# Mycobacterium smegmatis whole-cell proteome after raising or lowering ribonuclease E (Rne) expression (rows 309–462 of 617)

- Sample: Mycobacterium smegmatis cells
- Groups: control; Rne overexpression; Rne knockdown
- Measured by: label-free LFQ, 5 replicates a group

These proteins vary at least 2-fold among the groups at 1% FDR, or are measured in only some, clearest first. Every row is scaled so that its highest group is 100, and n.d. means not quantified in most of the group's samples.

{"gene": "MSMEG_2612", "protein name": "Serine aminopeptidase S33 domain-containing protein", "control": 43, "Rne overexpression": 38, "Rne knockdown": 100}
{"gene": "MSMEG_4329", "protein name": "Propionyl-CoA carboxylase beta chain", "control": 100, "Rne overexpression": 90, "Rne knockdown": 47}
{"gene": "MSMEG_6874", "protein name": "Aldehyde dehydrogenase", "control": 32, "Rne overexpression": "n.d.", "Rne knockdown": 100}
{"gene": "rplB", "protein name": "Large ribosomal subunit protein uL2", "control": 53, "Rne overexpression": 48, "Rne knockdown": 100}
{"gene": "MSMEG_3903", "protein name": "Low molecular weight antigen MTB12", "control": 59, "Rne overexpression": 100, "Rne knockdown": 30}
{"gene": "MSMEG_4975", "protein name": "Flavin-nucleotide-binding protein", "control": 71, "Rne overexpression": 100, "Rne knockdown": 38}
{"gene": "MSMEG_1475", "protein name": "Luciferase-like domain-containing protein", "control": 98, "Rne overexpression": 47, "Rne knockdown": 100}
{"gene": "MSMEG_1244", "protein name": "Uncharacterized protein", "control": 37, "Rne overexpression": 68, "Rne knockdown": 100}
{"gene": "ureB", "protein name": "Urease subunit beta", "control": 100, "Rne overexpression": 82, "Rne knockdown": 42}
{"gene": "pknB", "protein name": "Serine/threonine-protein kinase PknB", "control": 49, "Rne overexpression": 53, "Rne knockdown": 100}
{"gene": "MSMEG_3016", "protein name": "Transglutaminase-like domain-containing protein", "control": 31, "Rne overexpression": 57, "Rne knockdown": 100}
{"gene": "MSMEG_6512", "protein name": "Acyl-CoA dehydrogenase domain protein", "control": 55, "Rne overexpression": 46, "Rne knockdown": 100}
{"gene": "MSMEG_0940", "protein name": "Transmembrane protein", "control": 49, "Rne overexpression": 42, "Rne knockdown": 100}
{"gene": "leuD", "protein name": "3-isopropylmalate dehydratase small subunit", "control": 70, "Rne overexpression": 45, "Rne knockdown": 100}
{"gene": "MSMEG_3170", "protein name": "Conserved domain protein", "control": 100, "Rne overexpression": 93, "Rne knockdown": 37}
{"gene": "MSMEG_6541", "protein name": "Anti-sigma factor antagonist", "control": 97, "Rne overexpression": 100, "Rne knockdown": 37}
{"gene": "nadC", "protein name": "Nicotinate-nucleotide pyrophosphorylase", "control": 57, "Rne overexpression": 34, "Rne knockdown": 100}
{"gene": "MSMEG_3594", "protein name": "Anthranilate dioxygenase reductase", "control": 86, "Rne overexpression": 45, "Rne knockdown": 100}
{"gene": "MSMEG_6661", "protein name": "O-methyltransferase, putative", "control": 52, "Rne overexpression": 36, "Rne knockdown": 100}
{"gene": "MSMEG_5246", "protein name": "NAD(P)H nitroreductase acg", "control": 99, "Rne overexpression": 100, "Rne knockdown": 49}
{"gene": "ssuD", "protein name": "Nitrilotriacetate monooxygenase component A", "control": 38, "Rne overexpression": 100, "Rne knockdown": "n.d."}
{"gene": "cobO", "protein name": "Cob(I)alamin adenosyltransferase", "control": 100, "Rne overexpression": 80, "Rne knockdown": 43}
{"gene": "MSMEG_5477", "protein name": "2-hydroxy-3-oxopropionate reductase", "control": 62, "Rne overexpression": 100, "Rne knockdown": 43}
{"gene": "MSMEG_6753", "protein name": "Oxidoreductase, short chain dehydrogenase/reductase family protein", "control": 43, "Rne overexpression": 34, "Rne knockdown": 100}
{"gene": "leuB", "protein name": "3-isopropylmalate dehydrogenase", "control": 60, "Rne overexpression": 42, "Rne knockdown": 100}
{"gene": "MSMEG_4553", "protein name": "GAF domain, putative", "control": 84, "Rne overexpression": 100, "Rne knockdown": 42}
{"gene": "MSMEG_0305", "protein name": "Acyltransferase domain protein", "control": 66, "Rne overexpression": 100, "Rne knockdown": 28}
{"gene": "MSMEG_0361", "protein name": "Glycosyl hydrolase family protein 3", "control": 85, "Rne overexpression": 100, "Rne knockdown": 48}
{"gene": "MSMEG_1417", "protein name": "Glyoxalase family protein", "control": 50, "Rne overexpression": 29, "Rne knockdown": 100}
{"gene": "MSMEG_4079", "protein name": "Putative hydrolase", "control": 50, "Rne overexpression": 37, "Rne knockdown": 100}
{"gene": "MSMEG_6649", "protein name": "Methylenetetrahydrofolate reductase", "control": 43, "Rne overexpression": 100, "Rne knockdown": 51}
{"gene": "MSMEG_2488", "protein name": "[NADP+] succinate-semialdehyde dehydrogenase", "control": 43, "Rne overexpression": 52, "Rne knockdown": 100}
{"gene": "MSMEG_6289", "protein name": "Trypsin", "control": 77, "Rne overexpression": 100, "Rne knockdown": 49}
{"gene": "garA", "protein name": "Glycogen accumulation regulator GarA", "control": 100, "Rne overexpression": 79, "Rne knockdown": 36}
{"gene": "MSMEG_5704", "protein name": "Uncharacterized protein", "control": 100, "Rne overexpression": 85, "Rne knockdown": 28}
{"gene": "MSMEG_4366", "protein name": "Serine/threonine-protein kinase PknD", "control": 43, "Rne overexpression": 52, "Rne knockdown": 100}
{"gene": "MSMEG_1824", "protein name": "Transcriptional regulator, LytR family protein", "control": 72, "Rne overexpression": 100, "Rne knockdown": 42}
{"gene": "rpsL", "protein name": "Small ribosomal subunit protein uS12", "control": 34, "Rne overexpression": 46, "Rne knockdown": 100}
{"gene": "MSMEG_1885", "protein name": "2Fe-2S iron-sulfur cluster binding domain protein", "control": 54, "Rne overexpression": 39, "Rne knockdown": 100}
{"gene": "MSMEG_0946", "protein name": "NAD dependent epimerase/dehydratase family protein", "control": 41, "Rne overexpression": 56, "Rne knockdown": 100}
{"gene": "xfp", "protein name": "Probable phosphoketolase", "control": 40, "Rne overexpression": 30, "Rne knockdown": 100}
{"gene": "MSMEG_3468", "protein name": "AMP-binding enzyme", "control": 52, "Rne overexpression": 40, "Rne knockdown": 100}
{"gene": "fbaA", "protein name": "Fructose-bisphosphate aldolase, class II", "control": 50, "Rne overexpression": 35, "Rne knockdown": 100}
{"gene": "MSMEG_5114", "protein name": "Acyl-CoA synthase", "control": 54, "Rne overexpression": 50, "Rne knockdown": 100}
{"gene": "MSMEG_3863", "protein name": "Pyridoxamine 5-phosphate oxidase family protein", "control": 85, "Rne overexpression": 100, "Rne knockdown": 48}
{"gene": "MSMEG_5696", "protein name": "Cold-shock DNA-binding domain protein", "control": 81, "Rne overexpression": 100, "Rne knockdown": 49}
{"gene": "MSMEG_3020", "protein name": "DUF3097 domain-containing protein", "control": 100, "Rne overexpression": 69, "Rne knockdown": 43}
{"gene": "MSMEG_5637", "protein name": "Penicillin-binding protein 4", "control": 40, "Rne overexpression": 100, "Rne knockdown": 23}
{"gene": "MSMEG_3935", "protein name": "Sigma 54 modulation/S30EA ribosomal protein C-terminal domain-containing protein", "control": 71, "Rne overexpression": 100, "Rne knockdown": 47}
{"gene": "MSMEG_6733", "protein name": "Hydrolase, carbon-nitrogen family protein", "control": 55, "Rne overexpression": 34, "Rne knockdown": 100}
{"gene": "rbfA", "protein name": "Ribosome-binding factor A", "control": 75, "Rne overexpression": 100, "Rne knockdown": 42}
{"gene": "MSMEG_3940", "protein name": "Universal stress protein family protein", "control": 100, "Rne overexpression": 99, "Rne knockdown": 46}
{"gene": "MSMEG_5122", "protein name": "Ferredoxin", "control": 92, "Rne overexpression": 100, "Rne knockdown": 47}
{"gene": "rpoZ", "protein name": "DNA-directed RNA polymerase subunit omega", "control": 62, "Rne overexpression": 100, "Rne knockdown": 40}
{"gene": "MSMEG_6409", "protein name": "Acyltransferase family protein", "control": 52, "Rne overexpression": 49, "Rne knockdown": 100}
{"gene": "MSMEG_5088", "protein name": "Tetratricopeptide repeat family protein", "control": 64, "Rne overexpression": 46, "Rne knockdown": 100}
{"gene": "MSMEG_2073", "protein name": "CAIB/BAIF family protein", "control": 72, "Rne overexpression": 45, "Rne knockdown": 100}
{"gene": "MSMEG_5797", "protein name": "DUF3073 domain-containing protein", "control": 100, "Rne overexpression": 89, "Rne knockdown": 49}
{"gene": "MSMEG_6540", "protein name": "Virulence factor Mce family protein", "control": 74, "Rne overexpression": 100, "Rne knockdown": 37}
{"gene": "regX3", "protein name": "Sensory transduction protein RegX3", "control": 100, "Rne overexpression": 49, "Rne knockdown": 73}
{"gene": "map", "protein name": "Methionine aminopeptidase", "control": 100, "Rne overexpression": 49, "Rne knockdown": 67}
{"gene": "MSMEG_5922", "protein name": "Lipid-transfer protein", "control": 88, "Rne overexpression": 37, "Rne knockdown": 100}
{"gene": "MSMEG_6456", "protein name": "Uncharacterized protein", "control": 61, "Rne overexpression": 100, "Rne knockdown": 44}
{"gene": "MSMEG_0304", "protein name": "Acyl-CoA synthase", "control": 47, "Rne overexpression": 37, "Rne knockdown": 100}
{"gene": "MSMEG_5717", "protein name": "Pyridoxamine 5-phosphate oxidase family protein", "control": 90, "Rne overexpression": 100, "Rne knockdown": 45}
{"gene": "MSMEG_1291", "protein name": "Putative oxidoreductase", "control": 34, "Rne overexpression": 36, "Rne knockdown": 100}
{"gene": "MSMEG_3662", "protein name": "Mannose-binding lectin", "control": 100, "Rne overexpression": 87, "Rne knockdown": 47}
{"gene": "lhr", "protein name": "Lhr helicase/ probable uracil glycosylase", "control": 44, "Rne overexpression": 88, "Rne knockdown": 100}
{"gene": "MSMEG_1479", "protein name": "Putative S-adenosyl-L-methionine-dependent methyltransferase MSMEG_1479/MSMEI_1443", "control": 100, "Rne overexpression": 71, "Rne knockdown": 46}
{"gene": "MSMEG_1963", "protein name": "Putative transcriptional regulatory protein", "control": 43, "Rne overexpression": 100, "Rne knockdown": 31}
{"gene": "MSMEG_2645", "protein name": "DUF3558 domain-containing protein", "control": 43, "Rne overexpression": 100, "Rne knockdown": 38}
{"gene": "MSMEG_4912", "protein name": "Putative helicase", "control": 66, "Rne overexpression": 47, "Rne knockdown": 100}
{"gene": "MSMEG_4589", "protein name": "Rhodanese domain protein/cystathionine beta-lyase", "control": 39, "Rne overexpression": 31, "Rne knockdown": 100}
{"gene": "MSMEG_2974", "protein name": "Peptidyl-prolyl cis-trans isomerase", "control": 56, "Rne overexpression": 100, "Rne knockdown": 39}
{"gene": "argF", "protein name": "Ornithine carbamoyltransferase", "control": 70, "Rne overexpression": 48, "Rne knockdown": 100}
{"gene": "uvrA", "protein name": "UvrABC system protein A", "control": 48, "Rne overexpression": 100, "Rne knockdown": 68}
{"gene": "MSMEG_0741", "protein name": "Luciferase-like domain-containing protein", "control": 100, "Rne overexpression": 49, "Rne knockdown": 55}
{"gene": "MSMEG_5174", "protein name": "HTH-type transcriptional regulator MSMEG_5174/MSMEI_5040", "control": 89, "Rne overexpression": 100, "Rne knockdown": 39}
{"gene": "MSMEG_6366", "protein name": "O-antigen export system, ATP-binding protein", "control": 56, "Rne overexpression": 49, "Rne knockdown": 100}
{"gene": "MSMEG_5664", "protein name": "Peptidyl-prolyl cis-trans isomerase", "control": 100, "Rne overexpression": 73, "Rne knockdown": 45}
{"gene": "MSMEG_3931", "protein name": "[NiFe] hydrogenase, beta subunit, putative", "control": 70, "Rne overexpression": 100, "Rne knockdown": 37}
{"gene": "MSMEG_2975", "protein name": "Metallo-beta-lactamase family protein", "control": 69, "Rne overexpression": 39, "Rne knockdown": 100}
{"gene": "MSMEG_6780", "protein name": "Phenazine biosynthesis protein PhzF", "control": 74, "Rne overexpression": 35, "Rne knockdown": 100}
{"gene": "MSMEG_5150", "protein name": "Putative pterin-4-alpha-carbinolamine dehydratase", "control": 78, "Rne overexpression": 100, "Rne knockdown": 39}
{"gene": "hflX", "protein name": "GTPase HflX", "control": 47, "Rne overexpression": 94, "Rne knockdown": 100}
{"gene": "MSMEG_5691", "protein name": "DUF3027 domain-containing protein", "control": 44, "Rne overexpression": 100, "Rne knockdown": "n.d."}
{"gene": "MSMEG_4084", "protein name": "Putative acyl-CoA dehydrogenase", "control": 39, "Rne overexpression": 100, "Rne knockdown": 57}
{"gene": "smpB", "protein name": "SsrA-binding protein", "control": 90, "Rne overexpression": 100, "Rne knockdown": 43}
{"gene": "bfr", "protein name": "Bacterioferritin", "control": 32, "Rne overexpression": 23, "Rne knockdown": 100}
{"gene": "MSMEG_6049", "protein name": "Secreted protein", "control": 37, "Rne overexpression": 54, "Rne knockdown": 100}
{"gene": "MSMEG_4399", "protein name": "Mucin", "control": 35, "Rne overexpression": 44, "Rne knockdown": 100}
{"gene": "MSMEG_3335", "protein name": "Transcriptional regulator, IclR family protein, putative", "control": 75, "Rne overexpression": 100, "Rne knockdown": 49}
{"gene": "MSMEG_6431", "protein name": "Nucleoid-associated protein EspR", "control": 45, "Rne overexpression": 100, "Rne knockdown": 59}
{"gene": "MSMEG_2940", "protein name": "Probable transcriptional regulatory protein MSMEG_2940/MSMEI_2866", "control": 75, "Rne overexpression": 100, "Rne knockdown": 50}
{"gene": "aroK", "protein name": "Shikimate kinase", "control": 49, "Rne overexpression": 58, "Rne knockdown": 100}
{"gene": "MSMEG_0064", "protein name": "Ppe family protein", "control": 36, "Rne overexpression": 100, "Rne knockdown": 78}
{"gene": "ispF", "protein name": "2-C-methyl-D-erythritol 2,4-cyclodiphosphate synthase", "control": 73, "Rne overexpression": 100, "Rne knockdown": 34}
{"gene": "MSMEG_5592", "protein name": "Luciferase-like domain-containing protein", "control": 94, "Rne overexpression": 100, "Rne knockdown": 46}
{"gene": "ndk", "protein name": "Nucleoside diphosphate kinase", "control": 86, "Rne overexpression": 100, "Rne knockdown": 46}
{"gene": "MSMEG_5830", "protein name": "29 kDa antigen Cfp29", "control": 72, "Rne overexpression": 45, "Rne knockdown": 100}
{"gene": "MSMEG_1529", "protein name": "Cutinase", "control": 45, "Rne overexpression": 100, "Rne knockdown": 68}
{"gene": "apeB", "protein name": "Probable M18 family aminopeptidase 2", "control": 63, "Rne overexpression": 46, "Rne knockdown": 100}
{"gene": "MSMEG_6411", "protein name": "Uncharacterized protein", "control": 70, "Rne overexpression": 100, "Rne knockdown": 42}
{"gene": "MSMEG_1947", "protein name": "Glutaredoxin domain-containing protein", "control": 83, "Rne overexpression": 100, "Rne knockdown": 41}
{"gene": "MSMEG_5284", "protein name": "Patatin", "control": 46, "Rne overexpression": 46, "Rne knockdown": 100}
{"gene": "MSMEG_6129", "protein name": "Histidine kinase/HSP90-like ATPase domain-containing protein", "control": 76, "Rne overexpression": 100, "Rne knockdown": 47}
{"gene": "MSMEG_0212", "protein name": "Lyase", "control": 93, "Rne overexpression": 100, "Rne knockdown": 49}
{"gene": "murD", "protein name": "UDP-N-acetylmuramoylalanine--D-glutamate ligase", "control": 87, "Rne overexpression": 100, "Rne knockdown": 48}
{"gene": "MSMEG_4703", "protein name": "Glycerol-3-phosphate acyltransferase", "control": 61, "Rne overexpression": 48, "Rne knockdown": 100}
{"gene": "ald", "protein name": "Alanine dehydrogenase", "control": 46, "Rne overexpression": 55, "Rne knockdown": 100}
{"gene": "ethA", "protein name": "FAD-containing monooxygenase EthA", "control": 42, "Rne overexpression": 83, "Rne knockdown": 100}
{"gene": "MSMEG_3489", "protein name": "SGNH hydrolase-type esterase domain-containing protein", "control": 63, "Rne overexpression": 100, "Rne knockdown": 45}
{"gene": "MSMEG_4631", "protein name": "DUF937 domain-containing protein", "control": 100, "Rne overexpression": 72, "Rne knockdown": 42}
{"gene": "MSMEG_2679", "protein name": "Winged helix-turn-helix domain-containing protein", "control": 45, "Rne overexpression": 70, "Rne knockdown": 100}
{"gene": "MSMEG_6402", "protein name": "Decaprenylphosphoryl-5-phosphoribose phosphatase", "control": 41, "Rne overexpression": 49, "Rne knockdown": 100}
{"gene": "purM", "protein name": "Phosphoribosylformylglycinamidine cyclo-ligase", "control": 73, "Rne overexpression": 100, "Rne knockdown": 48}
{"gene": "MSMEG_0833", "protein name": "Fis family transcriptional regulator", "control": 57, "Rne overexpression": 100, "Rne knockdown": 42}
{"gene": "MSMEG_1888", "protein name": "Putative S-adenosyl-L-methionine-dependent methyltransferase MSMEG_1888/MSMEI_1848", "control": 100, "Rne overexpression": 45, "Rne knockdown": "n.d."}
{"gene": "yajC", "protein name": "Preprotein translocase, YajC subunit", "control": 40, "Rne overexpression": 52, "Rne knockdown": 100}
{"gene": "gabT", "protein name": "4-aminobutyrate transaminase", "control": 80, "Rne overexpression": 100, "Rne knockdown": 49}
{"gene": "MSMEG_5505", "protein name": "DUF1707 domain-containing protein", "control": 50, "Rne overexpression": 100, "Rne knockdown": 36}
{"gene": "sdhC", "protein name": "Succinate dehydrogenase, cytochrome b556 subunit", "control": 58, "Rne overexpression": 43, "Rne knockdown": 100}
{"gene": "MSMEG_6098", "protein name": "Chalcone/stilbene synthase family protein", "control": 49, "Rne overexpression": 100, "Rne knockdown": 90}
{"gene": "MSMEG_3667", "protein name": "Carboxylic ester hydrolase", "control": 66, "Rne overexpression": 46, "Rne knockdown": 100}
{"gene": "MSMEG_1980", "protein name": "Monooxygenase", "control": 43, "Rne overexpression": 41, "Rne knockdown": 100}
{"gene": "MSMEG_0084", "protein name": "Phosphocarrier protein hpr", "control": 100, "Rne overexpression": 72, "Rne knockdown": 38}
{"gene": "mraZ", "protein name": "Transcriptional regulator MraZ", "control": 41, "Rne overexpression": 60, "Rne knockdown": 100}
{"gene": "MSMEG_0316", "protein name": "Putative NagC regulator", "control": 52, "Rne overexpression": 100, "Rne knockdown": 33}
{"gene": "MSMEG_5182", "protein name": "2-Nitropropane dioxygenase", "control": 100, "Rne overexpression": 74, "Rne knockdown": 45}
{"gene": "MSMEG_2942", "protein name": "Glyoxalase/bleomycin resistance protein/dioxygenase superfamily protein", "control": 100, "Rne overexpression": 86, "Rne knockdown": 40}
{"gene": "MSMEG_1707", "protein name": "Phosphatase YfbT", "control": 45, "Rne overexpression": 45, "Rne knockdown": 100}
{"gene": "infC", "protein name": "Translation initiation factor IF-3", "control": 49, "Rne overexpression": 57, "Rne knockdown": 100}
{"gene": "MSMEG_0794", "protein name": "SGNH hydrolase-type esterase domain-containing protein", "control": 100, "Rne overexpression": 36, "Rne knockdown": 64}
{"gene": "MSMEG_2700", "protein name": "DUF3046 domain-containing protein", "control": 66, "Rne overexpression": 100, "Rne knockdown": 39}
{"gene": "MSMEG_2622", "protein name": "Conserved hypothetical alanine rich protein", "control": 76, "Rne overexpression": 100, "Rne knockdown": 45}
{"gene": "MSMEG_1492", "protein name": "Transcriptional regulator, MarR family protein", "control": 69, "Rne overexpression": 100, "Rne knockdown": 43}
{"gene": "MSMEG_1038", "protein name": "GTP cyclohydrolase II", "control": 57, "Rne overexpression": 28, "Rne knockdown": 100}
{"gene": "MSMEG_4299", "protein name": "Enoyl-CoA hydratase/isomerase", "control": 100, "Rne overexpression": 65, "Rne knockdown": 48}
{"gene": "MSMEG_6605", "protein name": "Transcriptional regulatory protein", "control": 84, "Rne overexpression": 100, "Rne knockdown": 46}
{"gene": "groES", "protein name": "Co-chaperonin GroES", "control": 78, "Rne overexpression": 100, "Rne knockdown": 49}
{"gene": "MSMEG_6892", "protein name": "Replicative DNA helicase", "control": 44, "Rne overexpression": 49, "Rne knockdown": 100}
{"gene": "rsmG", "protein name": "Ribosomal RNA small subunit methyltransferase G", "control": 62, "Rne overexpression": 45, "Rne knockdown": 100}
{"gene": "MSMEG_3376", "protein name": "Beta-lactamase", "control": 64, "Rne overexpression": 48, "Rne knockdown": 100}
{"gene": "MSMEG_0834", "protein name": "Tuberculin related peptide", "control": 54, "Rne overexpression": 100, "Rne knockdown": 39}
{"gene": "MSMEG_3764", "protein name": "UPF0434 protein MSMEG_3764", "control": 66, "Rne overexpression": 100, "Rne knockdown": 36}
{"gene": "MSMEG_1114", "protein name": "Short chain dehydrogenase", "control": 48, "Rne overexpression": 51, "Rne knockdown": 100}
{"gene": "MSMEG_3153", "protein name": "Uncharacterized protein", "control": 71, "Rne overexpression": 100, "Rne knockdown": 47}
{"gene": "ehuB", "protein name": "Ectoine/hydroxyectoine ABC transporter solute-binding protein", "control": 37, "Rne overexpression": 100, "Rne knockdown": "n.d."}
{"gene": "saeC", "protein name": "Putative ESX-1 scaffolding and assembly protein SaeC", "control": 48, "Rne overexpression": 47, "Rne knockdown": 100}
{"gene": "aac", "protein name": "Aminoglycoside 2'-N-acetyltransferase", "control": 68, "Rne overexpression": 34, "Rne knockdown": 100}
{"gene": "MSMEG_4361", "protein name": "DUF1918 domain-containing protein", "control": 100, "Rne overexpression": 38, "Rne knockdown": 41}
{"gene": "glfT1", "protein name": "Galactofuranosyltransferase GlfT1", "control": 56, "Rne overexpression": 47, "Rne knockdown": 100}
{"gene": "fasR", "protein name": "HTH-type transcriptional activator FasR", "control": 41, "Rne overexpression": 47, "Rne knockdown": 100}
{"gene": "MSMEG_4537", "protein name": "Major membrane protein I", "control": 76, "Rne overexpression": 100, "Rne knockdown": 33}